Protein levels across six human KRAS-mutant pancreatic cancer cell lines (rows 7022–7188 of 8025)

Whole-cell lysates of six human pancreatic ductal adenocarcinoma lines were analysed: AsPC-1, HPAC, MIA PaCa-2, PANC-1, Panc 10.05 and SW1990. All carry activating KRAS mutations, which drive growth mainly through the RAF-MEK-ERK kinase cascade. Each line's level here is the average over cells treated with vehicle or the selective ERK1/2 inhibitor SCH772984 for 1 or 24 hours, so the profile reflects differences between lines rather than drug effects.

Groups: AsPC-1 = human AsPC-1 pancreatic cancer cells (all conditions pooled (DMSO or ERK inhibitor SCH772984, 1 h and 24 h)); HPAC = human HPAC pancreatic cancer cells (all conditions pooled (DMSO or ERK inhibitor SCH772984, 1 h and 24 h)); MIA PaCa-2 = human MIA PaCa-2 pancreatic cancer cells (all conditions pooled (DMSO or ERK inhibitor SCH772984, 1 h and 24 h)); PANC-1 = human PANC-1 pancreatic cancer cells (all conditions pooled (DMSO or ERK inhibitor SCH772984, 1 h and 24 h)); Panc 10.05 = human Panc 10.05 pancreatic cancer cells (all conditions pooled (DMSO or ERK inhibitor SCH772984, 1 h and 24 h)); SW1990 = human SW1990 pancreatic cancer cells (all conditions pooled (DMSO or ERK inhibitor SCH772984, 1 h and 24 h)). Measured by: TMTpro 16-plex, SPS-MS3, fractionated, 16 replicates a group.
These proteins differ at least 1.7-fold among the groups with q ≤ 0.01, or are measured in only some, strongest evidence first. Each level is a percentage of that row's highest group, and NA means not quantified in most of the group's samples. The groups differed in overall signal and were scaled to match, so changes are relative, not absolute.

RIN3	AsPC-1 = 100, HPAC = NA, MIA PaCa-2 = 59, PANC-1 = NA, Panc 10.05 = NA, SW1990 = 37
RAD23B	AsPC-1 = 42, HPAC = 75, MIA PaCa-2 = 100, PANC-1 = 48, Panc 10.05 = 90, SW1990 = 55
HINT1	AsPC-1 = 100, HPAC = 69, MIA PaCa-2 = 50, PANC-1 = 42, Panc 10.05 = 70, SW1990 = 56
UQCRFS1/UQCRFS1P1	AsPC-1 = 52, HPAC = 53, MIA PaCa-2 = 57, PANC-1 = 66, Panc 10.05 = 100, SW1990 = 42
TTC9C	AsPC-1 = 100, HPAC = 68, MIA PaCa-2 = 42, PANC-1 = 59, Panc 10.05 = 42, SW1990 = 77
NOL6	AsPC-1 = 100, HPAC = 90, MIA PaCa-2 = 64, PANC-1 = 87, Panc 10.05 = 60, SW1990 = 42
CHMP4B	AsPC-1 = 91, HPAC = 85, MIA PaCa-2 = 55, PANC-1 = 42, Panc 10.05 = 100, SW1990 = 57
XRCC5	AsPC-1 = 81, HPAC = 67, MIA PaCa-2 = 42, PANC-1 = 55, Panc 10.05 = 100, SW1990 = 64
HNRNPA0	AsPC-1 = 42, HPAC = 90, MIA PaCa-2 = 63, PANC-1 = 61, Panc 10.05 = 100, SW1990 = 88
NOP16	AsPC-1 = 61, HPAC = 52, MIA PaCa-2 = 100, PANC-1 = 54, Panc 10.05 = 42, SW1990 = 65
DDX20	AsPC-1 = 55, HPAC = 78, MIA PaCa-2 = 100, PANC-1 = 61, Panc 10.05 = 96, SW1990 = 42
CCDC134	AsPC-1 = 57, HPAC = 96, MIA PaCa-2 = 100, PANC-1 = 95, Panc 10.05 = 92, SW1990 = 42
EXOSC9	AsPC-1 = 65, HPAC = 70, MIA PaCa-2 = 83, PANC-1 = 100, Panc 10.05 = 49, SW1990 = 42
PRMT5	AsPC-1 = 47, HPAC = 69, MIA PaCa-2 = 100, PANC-1 = 68, Panc 10.05 = 42, SW1990 = 61
NEBL	AsPC-1 = NA, HPAC = 36, MIA PaCa-2 = NA, PANC-1 = 100, Panc 10.05 = NA, SW1990 = 33
UBE3A	AsPC-1 = 64, HPAC = 90, MIA PaCa-2 = 42, PANC-1 = 94, Panc 10.05 = 100, SW1990 = 81
UBA2	AsPC-1 = 42, HPAC = 100, MIA PaCa-2 = 70, PANC-1 = 74, Panc 10.05 = 99, SW1990 = 55
WBP11	AsPC-1 = 61, HPAC = 55, MIA PaCa-2 = 100, PANC-1 = 48, Panc 10.05 = 42, SW1990 = 88
EDC4	AsPC-1 = 60, HPAC = 42, MIA PaCa-2 = 98, PANC-1 = 64, Panc 10.05 = 100, SW1990 = 91
ATP5F1D	AsPC-1 = 56, HPAC = 66, MIA PaCa-2 = 84, PANC-1 = 49, Panc 10.05 = 42, SW1990 = 100
DFFB	AsPC-1 = 90, HPAC = 66, MIA PaCa-2 = 100, PANC-1 = NA, Panc 10.05 = 37, SW1990 = 59
IK	AsPC-1 = 100, HPAC = 54, MIA PaCa-2 = 65, PANC-1 = 61, Panc 10.05 = 58, SW1990 = 42
OSBP	AsPC-1 = 100, HPAC = 52, MIA PaCa-2 = 49, PANC-1 = 42, Panc 10.05 = 95, SW1990 = 93
ATP6AP1	AsPC-1 = 86, HPAC = 43, MIA PaCa-2 = 42, PANC-1 = 59, Panc 10.05 = 73, SW1990 = 100
UFSP2	AsPC-1 = 47, HPAC = 54, MIA PaCa-2 = 82, PANC-1 = 42, Panc 10.05 = 76, SW1990 = 100
ELOB	AsPC-1 = 100, HPAC = 96, MIA PaCa-2 = 42, PANC-1 = 54, Panc 10.05 = 72, SW1990 = 76
VPS35	AsPC-1 = 100, HPAC = 50, MIA PaCa-2 = 74, PANC-1 = 51, Panc 10.05 = 57, SW1990 = 42
ATXN1	AsPC-1 = NA, HPAC = 31, MIA PaCa-2 = NA, PANC-1 = 100, Panc 10.05 = NA, SW1990 = 43
MTHFD1L	AsPC-1 = 71, HPAC = 100, MIA PaCa-2 = 50, PANC-1 = 72, Panc 10.05 = 46, SW1990 = 42
GNA13	AsPC-1 = 90, HPAC = 82, MIA PaCa-2 = 42, PANC-1 = 45, Panc 10.05 = 100, SW1990 = 75
ILVBL	AsPC-1 = 80, HPAC = 62, MIA PaCa-2 = 42, PANC-1 = 60, Panc 10.05 = 57, SW1990 = 100
HDGFL3	AsPC-1 = NA, HPAC = NA, MIA PaCa-2 = 44, PANC-1 = 100, Panc 10.05 = NA, SW1990 = 42
TTYH3	AsPC-1 = 48, HPAC = NA, MIA PaCa-2 = 35, PANC-1 = 36, Panc 10.05 = NA, SW1990 = 100
PDAP1	AsPC-1 = 42, HPAC = 72, MIA PaCa-2 = 100, PANC-1 = 93, Panc 10.05 = 67, SW1990 = 46
COPA	AsPC-1 = 83, HPAC = 53, MIA PaCa-2 = 42, PANC-1 = 69, Panc 10.05 = 100, SW1990 = 98
LTA4H	AsPC-1 = 75, HPAC = 100, MIA PaCa-2 = 59, PANC-1 = 42, Panc 10.05 = 91, SW1990 = 50
RHOD	AsPC-1 = 35, HPAC = 100, MIA PaCa-2 = NA, PANC-1 = NA, Panc 10.05 = NA, SW1990 = 68
RRBP1	AsPC-1 = 89, HPAC = 50, MIA PaCa-2 = 42, PANC-1 = 60, Panc 10.05 = 100, SW1990 = 87
USO1	AsPC-1 = 49, HPAC = 58, MIA PaCa-2 = 42, PANC-1 = 72, Panc 10.05 = 80, SW1990 = 100
RAB3GAP2	AsPC-1 = 87, HPAC = 54, MIA PaCa-2 = 42, PANC-1 = 68, Panc 10.05 = 100, SW1990 = 66
TTC4	AsPC-1 = 42, HPAC = 85, MIA PaCa-2 = 88, PANC-1 = 100, Panc 10.05 = 84, SW1990 = 43
MTPN	AsPC-1 = 38, HPAC = 67, MIA PaCa-2 = 74, PANC-1 = 62, Panc 10.05 = 73, SW1990 = 100
RBM12B	AsPC-1 = 55, HPAC = 100, MIA PaCa-2 = 42, PANC-1 = 54, Panc 10.05 = 98, SW1990 = 53
PKIB	AsPC-1 = 25, HPAC = 100, MIA PaCa-2 = NA, PANC-1 = NA, Panc 10.05 = NA, SW1990 = NA
ATP5F1B	AsPC-1 = 100, HPAC = 68, MIA PaCa-2 = 64, PANC-1 = 43, Panc 10.05 = 46, SW1990 = 98
LANCL1	AsPC-1 = 43, HPAC = 100, MIA PaCa-2 = 57, PANC-1 = 80, Panc 10.05 = 77, SW1990 = 47
GNB2	AsPC-1 = 70, HPAC = 100, MIA PaCa-2 = 68, PANC-1 = 45, Panc 10.05 = 43, SW1990 = 81
TSR1	AsPC-1 = 72, HPAC = 58, MIA PaCa-2 = 100, PANC-1 = 62, Panc 10.05 = 70, SW1990 = 43
ANXA7	AsPC-1 = 96, HPAC = 71, MIA PaCa-2 = 46, PANC-1 = 43, Panc 10.05 = 100, SW1990 = 59
SAP18	AsPC-1 = 70, HPAC = 100, MIA PaCa-2 = 55, PANC-1 = 48, Panc 10.05 = 100, SW1990 = 43
MED21	AsPC-1 = NA, HPAC = 79, MIA PaCa-2 = 100, PANC-1 = 25, Panc 10.05 = 67, SW1990 = NA
UBA6	AsPC-1 = 73, HPAC = 74, MIA PaCa-2 = 43, PANC-1 = 51, Panc 10.05 = 78, SW1990 = 100
SMC4	AsPC-1 = 43, HPAC = 63, MIA PaCa-2 = 60, PANC-1 = 61, Panc 10.05 = 99, SW1990 = 100
SMN1	AsPC-1 = 43, HPAC = 66, MIA PaCa-2 = 93, PANC-1 = 90, Panc 10.05 = 63, SW1990 = 100
GTF3C4	AsPC-1 = 43, HPAC = 59, MIA PaCa-2 = 99, PANC-1 = 53, Panc 10.05 = 100, SW1990 = 84
UBA3	AsPC-1 = 73, HPAC = 100, MIA PaCa-2 = 86, PANC-1 = 75, Panc 10.05 = 43, SW1990 = 51
PSD4	AsPC-1 = 30, HPAC = NA, MIA PaCa-2 = NA, PANC-1 = NA, Panc 10.05 = NA, SW1990 = 100
PSMB2	AsPC-1 = 43, HPAC = 58, MIA PaCa-2 = 86, PANC-1 = 88, Panc 10.05 = 100, SW1990 = 78
MED25	AsPC-1 = 67, HPAC = 85, MIA PaCa-2 = 100, PANC-1 = 62, Panc 10.05 = 43, SW1990 = 53
ESYT1	AsPC-1 = 88, HPAC = 100, MIA PaCa-2 = 43, PANC-1 = 72, Panc 10.05 = 55, SW1990 = 88
NDUFB9	AsPC-1 = 100, HPAC = 62, MIA PaCa-2 = 60, PANC-1 = 100, Panc 10.05 = 43, SW1990 = 43
ZNF281	AsPC-1 = 43, HPAC = 44, MIA PaCa-2 = 91, PANC-1 = 100, Panc 10.05 = 75, SW1990 = 61
FREM2	AsPC-1 = 100, HPAC = 94, MIA PaCa-2 = 43, PANC-1 = 96, Panc 10.05 = NA, SW1990 = 72
MLF1	AsPC-1 = NA, HPAC = NA, MIA PaCa-2 = 100, PANC-1 = 31, Panc 10.05 = NA, SW1990 = NA
MYO9B	AsPC-1 = 55, HPAC = 43, MIA PaCa-2 = 74, PANC-1 = 87, Panc 10.05 = 57, SW1990 = 100
MTHFD2	AsPC-1 = 43, HPAC = 70, MIA PaCa-2 = 45, PANC-1 = 82, Panc 10.05 = 70, SW1990 = 100
PSMD9	AsPC-1 = 61, HPAC = 55, MIA PaCa-2 = 68, PANC-1 = 54, Panc 10.05 = 100, SW1990 = 43
HSPBP1	AsPC-1 = 53, HPAC = 88, MIA PaCa-2 = 84, PANC-1 = 100, Panc 10.05 = 43, SW1990 = 65
ARPC2	AsPC-1 = 100, HPAC = 70, MIA PaCa-2 = 53, PANC-1 = 43, Panc 10.05 = 68, SW1990 = 50
POLR3F	AsPC-1 = 43, HPAC = 52, MIA PaCa-2 = 70, PANC-1 = 100, Panc 10.05 = 65, SW1990 = 63
VTA1	AsPC-1 = 100, HPAC = 43, MIA PaCa-2 = 87, PANC-1 = 88, Panc 10.05 = 60, SW1990 = 52
LNPK	AsPC-1 = 83, HPAC = 53, MIA PaCa-2 = 43, PANC-1 = 52, Panc 10.05 = 100, SW1990 = 88
ZMYM2	AsPC-1 = 43, HPAC = 81, MIA PaCa-2 = 100, PANC-1 = 53, Panc 10.05 = 53, SW1990 = 99
ERLIN1	AsPC-1 = 47, HPAC = 44, MIA PaCa-2 = 55, PANC-1 = 75, Panc 10.05 = 100, SW1990 = 43
FARSB	AsPC-1 = 43, HPAC = 52, MIA PaCa-2 = 72, PANC-1 = 54, Panc 10.05 = 82, SW1990 = 100
ARMC1	AsPC-1 = 49, HPAC = 47, MIA PaCa-2 = 43, PANC-1 = 62, Panc 10.05 = 53, SW1990 = 100
MED15	AsPC-1 = 67, HPAC = 77, MIA PaCa-2 = 43, PANC-1 = 49, Panc 10.05 = 100, SW1990 = 96
HEATR1	AsPC-1 = 81, HPAC = 84, MIA PaCa-2 = 90, PANC-1 = 96, Panc 10.05 = 100, SW1990 = 43
SLC4A1AP	AsPC-1 = 64, HPAC = 52, MIA PaCa-2 = 84, PANC-1 = 43, Panc 10.05 = 68, SW1990 = 100
YME1L1	AsPC-1 = 58, HPAC = 43, MIA PaCa-2 = 79, PANC-1 = 55, Panc 10.05 = 77, SW1990 = 100
EWSR1	AsPC-1 = 43, HPAC = 53, MIA PaCa-2 = 52, PANC-1 = 57, Panc 10.05 = 48, SW1990 = 100
HP1BP3	AsPC-1 = 65, HPAC = 51, MIA PaCa-2 = 100, PANC-1 = 64, Panc 10.05 = 43, SW1990 = 45
EED	AsPC-1 = 100, HPAC = 97, MIA PaCa-2 = 43, PANC-1 = 59, Panc 10.05 = 59, SW1990 = 61
CHD1	AsPC-1 = 72, HPAC = 58, MIA PaCa-2 = 100, PANC-1 = 79, Panc 10.05 = 94, SW1990 = 43
MCM5	AsPC-1 = 66, HPAC = 49, MIA PaCa-2 = 61, PANC-1 = 57, Panc 10.05 = 100, SW1990 = 43
LRP11	AsPC-1 = NA, HPAC = 31, MIA PaCa-2 = NA, PANC-1 = 100, Panc 10.05 = NA, SW1990 = NA
NIPSNAP3A	AsPC-1 = 100, HPAC = 61, MIA PaCa-2 = 76, PANC-1 = 53, Panc 10.05 = 90, SW1990 = 42
CTBP1	AsPC-1 = 43, HPAC = 100, MIA PaCa-2 = 70, PANC-1 = 45, Panc 10.05 = 60, SW1990 = 64
ERP44	AsPC-1 = 61, HPAC = 51, MIA PaCa-2 = 93, PANC-1 = 43, Panc 10.05 = 100, SW1990 = 78
CDC16	AsPC-1 = 100, HPAC = 65, MIA PaCa-2 = 48, PANC-1 = 65, Panc 10.05 = 43, SW1990 = 85
SDE2	AsPC-1 = 60, HPAC = 52, MIA PaCa-2 = 92, PANC-1 = 100, Panc 10.05 = 92, SW1990 = 43
GGT5	AsPC-1 = NA, HPAC = 100, MIA PaCa-2 = NA, PANC-1 = NA, Panc 10.05 = NA, SW1990 = 28
BTAF1	AsPC-1 = 62, HPAC = 98, MIA PaCa-2 = 100, PANC-1 = 54, Panc 10.05 = 81, SW1990 = 43
CLPX	AsPC-1 = 83, HPAC = 43, MIA PaCa-2 = 73, PANC-1 = 100, Panc 10.05 = 68, SW1990 = 83
PSMC4	AsPC-1 = 59, HPAC = 54, MIA PaCa-2 = 43, PANC-1 = 100, Panc 10.05 = 55, SW1990 = 83
ICE1	AsPC-1 = NA, HPAC = 89, MIA PaCa-2 = 100, PANC-1 = NA, Panc 10.05 = NA, SW1990 = 41
VPS16	AsPC-1 = 100, HPAC = 68, MIA PaCa-2 = 46, PANC-1 = 60, Panc 10.05 = 84, SW1990 = 43
SDHA	AsPC-1 = 51, HPAC = 96, MIA PaCa-2 = 48, PANC-1 = 43, Panc 10.05 = 100, SW1990 = 57
VPS33A	AsPC-1 = 43, HPAC = 44, MIA PaCa-2 = 47, PANC-1 = 100, Panc 10.05 = 67, SW1990 = 55
RPS23	AsPC-1 = 43, HPAC = 72, MIA PaCa-2 = 100, PANC-1 = 66, Panc 10.05 = 51, SW1990 = 98
GSPT1	AsPC-1 = 100, HPAC = 43, MIA PaCa-2 = 68, PANC-1 = 86, Panc 10.05 = 55, SW1990 = 99
MMGT1	AsPC-1 = 100, HPAC = 56, MIA PaCa-2 = 54, PANC-1 = 75, Panc 10.05 = 43, SW1990 = 88
TPI1	AsPC-1 = 43, HPAC = 64, MIA PaCa-2 = 100, PANC-1 = 76, Panc 10.05 = 61, SW1990 = 79
DNAJB11	AsPC-1 = 57, HPAC = 43, MIA PaCa-2 = 100, PANC-1 = 88, Panc 10.05 = 53, SW1990 = 62
RPL7A	AsPC-1 = 51, HPAC = 46, MIA PaCa-2 = 58, PANC-1 = 43, Panc 10.05 = 100, SW1990 = 84
AFG2B	AsPC-1 = 100, HPAC = 51, MIA PaCa-2 = 51, PANC-1 = 43, Panc 10.05 = 71, SW1990 = 60
RAB12	AsPC-1 = 43, HPAC = 100, MIA PaCa-2 = 67, PANC-1 = 77, Panc 10.05 = 73, SW1990 = 89
PSMC3	AsPC-1 = 50, HPAC = 77, MIA PaCa-2 = 100, PANC-1 = 61, Panc 10.05 = 43, SW1990 = 79
ATP5PD	AsPC-1 = 79, HPAC = 68, MIA PaCa-2 = 100, PANC-1 = 55, Panc 10.05 = 95, SW1990 = 43
IDE	AsPC-1 = 88, HPAC = 78, MIA PaCa-2 = 43, PANC-1 = 100, Panc 10.05 = 79, SW1990 = 95
CPZ	AsPC-1 = NA, HPAC = NA, MIA PaCa-2 = 100, PANC-1 = NA, Panc 10.05 = 30, SW1990 = 36
CHTOP	AsPC-1 = 51, HPAC = 44, MIA PaCa-2 = 46, PANC-1 = 70, Panc 10.05 = 87, SW1990 = 100
MSN	AsPC-1 = 79, HPAC = 75, MIA PaCa-2 = 44, PANC-1 = 52, Panc 10.05 = 70, SW1990 = 100
TP53RK	AsPC-1 = 67, HPAC = 51, MIA PaCa-2 = 83, PANC-1 = 100, Panc 10.05 = 44, SW1990 = 56
AGO2	AsPC-1 = 53, HPAC = 100, MIA PaCa-2 = 50, PANC-1 = 69, Panc 10.05 = 62, SW1990 = 44
BPGM	AsPC-1 = 44, HPAC = 96, MIA PaCa-2 = NA, PANC-1 = 63, Panc 10.05 = 95, SW1990 = 100
PPM1A	AsPC-1 = 46, HPAC = 100, MIA PaCa-2 = 44, PANC-1 = 50, Panc 10.05 = 99, SW1990 = 69
ILF3	AsPC-1 = 64, HPAC = 56, MIA PaCa-2 = 62, PANC-1 = 60, Panc 10.05 = 100, SW1990 = 44
SNF8	AsPC-1 = 80, HPAC = 62, MIA PaCa-2 = 100, PANC-1 = 66, Panc 10.05 = 44, SW1990 = 69
DNPEP	AsPC-1 = 80, HPAC = 55, MIA PaCa-2 = 44, PANC-1 = 73, Panc 10.05 = 100, SW1990 = 47
EIF3E	AsPC-1 = 44, HPAC = 100, MIA PaCa-2 = 54, PANC-1 = 73, Panc 10.05 = 71, SW1990 = 84
IFT20	AsPC-1 = 78, HPAC = 100, MIA PaCa-2 = 64, PANC-1 = 51, Panc 10.05 = 44, SW1990 = 89
KLF10	AsPC-1 = 100, HPAC = 23, MIA PaCa-2 = NA, PANC-1 = 51, Panc 10.05 = 32, SW1990 = 60
AP1B1	AsPC-1 = 80, HPAC = 82, MIA PaCa-2 = 45, PANC-1 = 44, Panc 10.05 = 53, SW1990 = 100
STX4	AsPC-1 = 68, HPAC = 44, MIA PaCa-2 = 71, PANC-1 = 83, Panc 10.05 = 89, SW1990 = 100
DNM1L	AsPC-1 = 55, HPAC = 44, MIA PaCa-2 = 100, PANC-1 = 68, Panc 10.05 = 52, SW1990 = 46
ISOC1	AsPC-1 = 78, HPAC = 100, MIA PaCa-2 = 78, PANC-1 = 96, Panc 10.05 = 50, SW1990 = 44
ARHGAP1	AsPC-1 = 100, HPAC = 55, MIA PaCa-2 = 65, PANC-1 = 57, Panc 10.05 = 44, SW1990 = 97
SLC25A25	AsPC-1 = 37, HPAC = NA, MIA PaCa-2 = 63, PANC-1 = NA, Panc 10.05 = 100, SW1990 = NA
EBAG9	AsPC-1 = 100, HPAC = 39, MIA PaCa-2 = NA, PANC-1 = 52, Panc 10.05 = NA, SW1990 = NA
TFG	AsPC-1 = 59, HPAC = 51, MIA PaCa-2 = 44, PANC-1 = 92, Panc 10.05 = 100, SW1990 = 97
NIT1	AsPC-1 = 99, HPAC = 100, MIA PaCa-2 = 50, PANC-1 = 44, Panc 10.05 = 98, SW1990 = 57
ZC3H18	AsPC-1 = 60, HPAC = 44, MIA PaCa-2 = 94, PANC-1 = 57, Panc 10.05 = 89, SW1990 = 100
UBE2N/UBE2NL	AsPC-1 = 88, HPAC = 100, MIA PaCa-2 = 44, PANC-1 = 66, Panc 10.05 = 65, SW1990 = 59
SLIRP	AsPC-1 = 48, HPAC = 44, MIA PaCa-2 = 54, PANC-1 = 100, Panc 10.05 = 75, SW1990 = 80
FBL	AsPC-1 = 58, HPAC = 100, MIA PaCa-2 = 60, PANC-1 = 80, Panc 10.05 = 91, SW1990 = 44
COPS7A	AsPC-1 = 50, HPAC = 52, MIA PaCa-2 = 77, PANC-1 = 92, Panc 10.05 = 44, SW1990 = 100
LIMA1	AsPC-1 = 82, HPAC = 41, MIA PaCa-2 = 57, PANC-1 = 100, Panc 10.05 = 49, SW1990 = 52
NDUFS2	AsPC-1 = 82, HPAC = 78, MIA PaCa-2 = 60, PANC-1 = 60, Panc 10.05 = 100, SW1990 = 44
WDR75	AsPC-1 = 59, HPAC = 45, MIA PaCa-2 = 71, PANC-1 = 100, Panc 10.05 = 91, SW1990 = 44
YWHAE	AsPC-1 = 64, HPAC = 67, MIA PaCa-2 = 78, PANC-1 = 100, Panc 10.05 = 66, SW1990 = 44
AP1G1	AsPC-1 = 100, HPAC = 44, MIA PaCa-2 = 76, PANC-1 = 97, Panc 10.05 = 68, SW1990 = 66
DAZAP1	AsPC-1 = 57, HPAC = 84, MIA PaCa-2 = 92, PANC-1 = 70, Panc 10.05 = 100, SW1990 = 44
HNRNPD	AsPC-1 = 62, HPAC = 60, MIA PaCa-2 = 44, PANC-1 = 65, Panc 10.05 = 77, SW1990 = 100
UPF3B	AsPC-1 = 100, HPAC = 44, MIA PaCa-2 = 94, PANC-1 = 98, Panc 10.05 = 52, SW1990 = 47
GOLGB1	AsPC-1 = 53, HPAC = 78, MIA PaCa-2 = 44, PANC-1 = 100, Panc 10.05 = 89, SW1990 = 82
MRPS12	AsPC-1 = 90, HPAC = 91, MIA PaCa-2 = 44, PANC-1 = 100, Panc 10.05 = 66, SW1990 = 53
SPAG9	AsPC-1 = 58, HPAC = 45, MIA PaCa-2 = 100, PANC-1 = 67, Panc 10.05 = 44, SW1990 = 56
MBTPS2	AsPC-1 = NA, HPAC = NA, MIA PaCa-2 = 45, PANC-1 = 100, Panc 10.05 = 41, SW1990 = 88
HNRNPK	AsPC-1 = 71, HPAC = 44, MIA PaCa-2 = 48, PANC-1 = 45, Panc 10.05 = 100, SW1990 = 49
IDH3B	AsPC-1 = 82, HPAC = 58, MIA PaCa-2 = 44, PANC-1 = 100, Panc 10.05 = 99, SW1990 = 52
PDCD6IP	AsPC-1 = 100, HPAC = 61, MIA PaCa-2 = 44, PANC-1 = 56, Panc 10.05 = 58, SW1990 = 57
POLR2G	AsPC-1 = 80, HPAC = 100, MIA PaCa-2 = 74, PANC-1 = 84, Panc 10.05 = 74, SW1990 = 44
P4HTM	AsPC-1 = 81, HPAC = 43, MIA PaCa-2 = NA, PANC-1 = NA, Panc 10.05 = 72, SW1990 = 100
UGT8	AsPC-1 = 23, HPAC = 100, MIA PaCa-2 = NA, PANC-1 = NA, Panc 10.05 = NA, SW1990 = NA
LMF2	AsPC-1 = 48, HPAC = 100, MIA PaCa-2 = 45, PANC-1 = 67, Panc 10.05 = 44, SW1990 = 87
PRP4K	AsPC-1 = 68, HPAC = 51, MIA PaCa-2 = 100, PANC-1 = 74, Panc 10.05 = 44, SW1990 = 67
MAP2K2	AsPC-1 = 80, HPAC = 44, MIA PaCa-2 = 100, PANC-1 = 51, Panc 10.05 = 71, SW1990 = 93
TIAL1	AsPC-1 = 44, HPAC = 71, MIA PaCa-2 = 57, PANC-1 = 94, Panc 10.05 = 100, SW1990 = 83
WASHC5	AsPC-1 = 100, HPAC = 45, MIA PaCa-2 = 44, PANC-1 = 56, Panc 10.05 = 77, SW1990 = 67
CIAO1	AsPC-1 = 67, HPAC = 44, MIA PaCa-2 = 49, PANC-1 = 68, Panc 10.05 = 100, SW1990 = 67
GARS1	AsPC-1 = 100, HPAC = 66, MIA PaCa-2 = 43, PANC-1 = 84, Panc 10.05 = 58, SW1990 = 56
AHCTF1	AsPC-1 = 44, HPAC = 60, MIA PaCa-2 = 100, PANC-1 = 89, Panc 10.05 = 97, SW1990 = 45
WDR1	AsPC-1 = 56, HPAC = 100, MIA PaCa-2 = 44, PANC-1 = 50, Panc 10.05 = 86, SW1990 = 86
COG5	AsPC-1 = 72, HPAC = 55, MIA PaCa-2 = 44, PANC-1 = 72, Panc 10.05 = 100, SW1990 = 71
SMYD5	AsPC-1 = 72, HPAC = 100, MIA PaCa-2 = 44, PANC-1 = 96, Panc 10.05 = 68, SW1990 = 53
TNPO1	AsPC-1 = 96, HPAC = 71, MIA PaCa-2 = 73, PANC-1 = 44, Panc 10.05 = 60, SW1990 = 100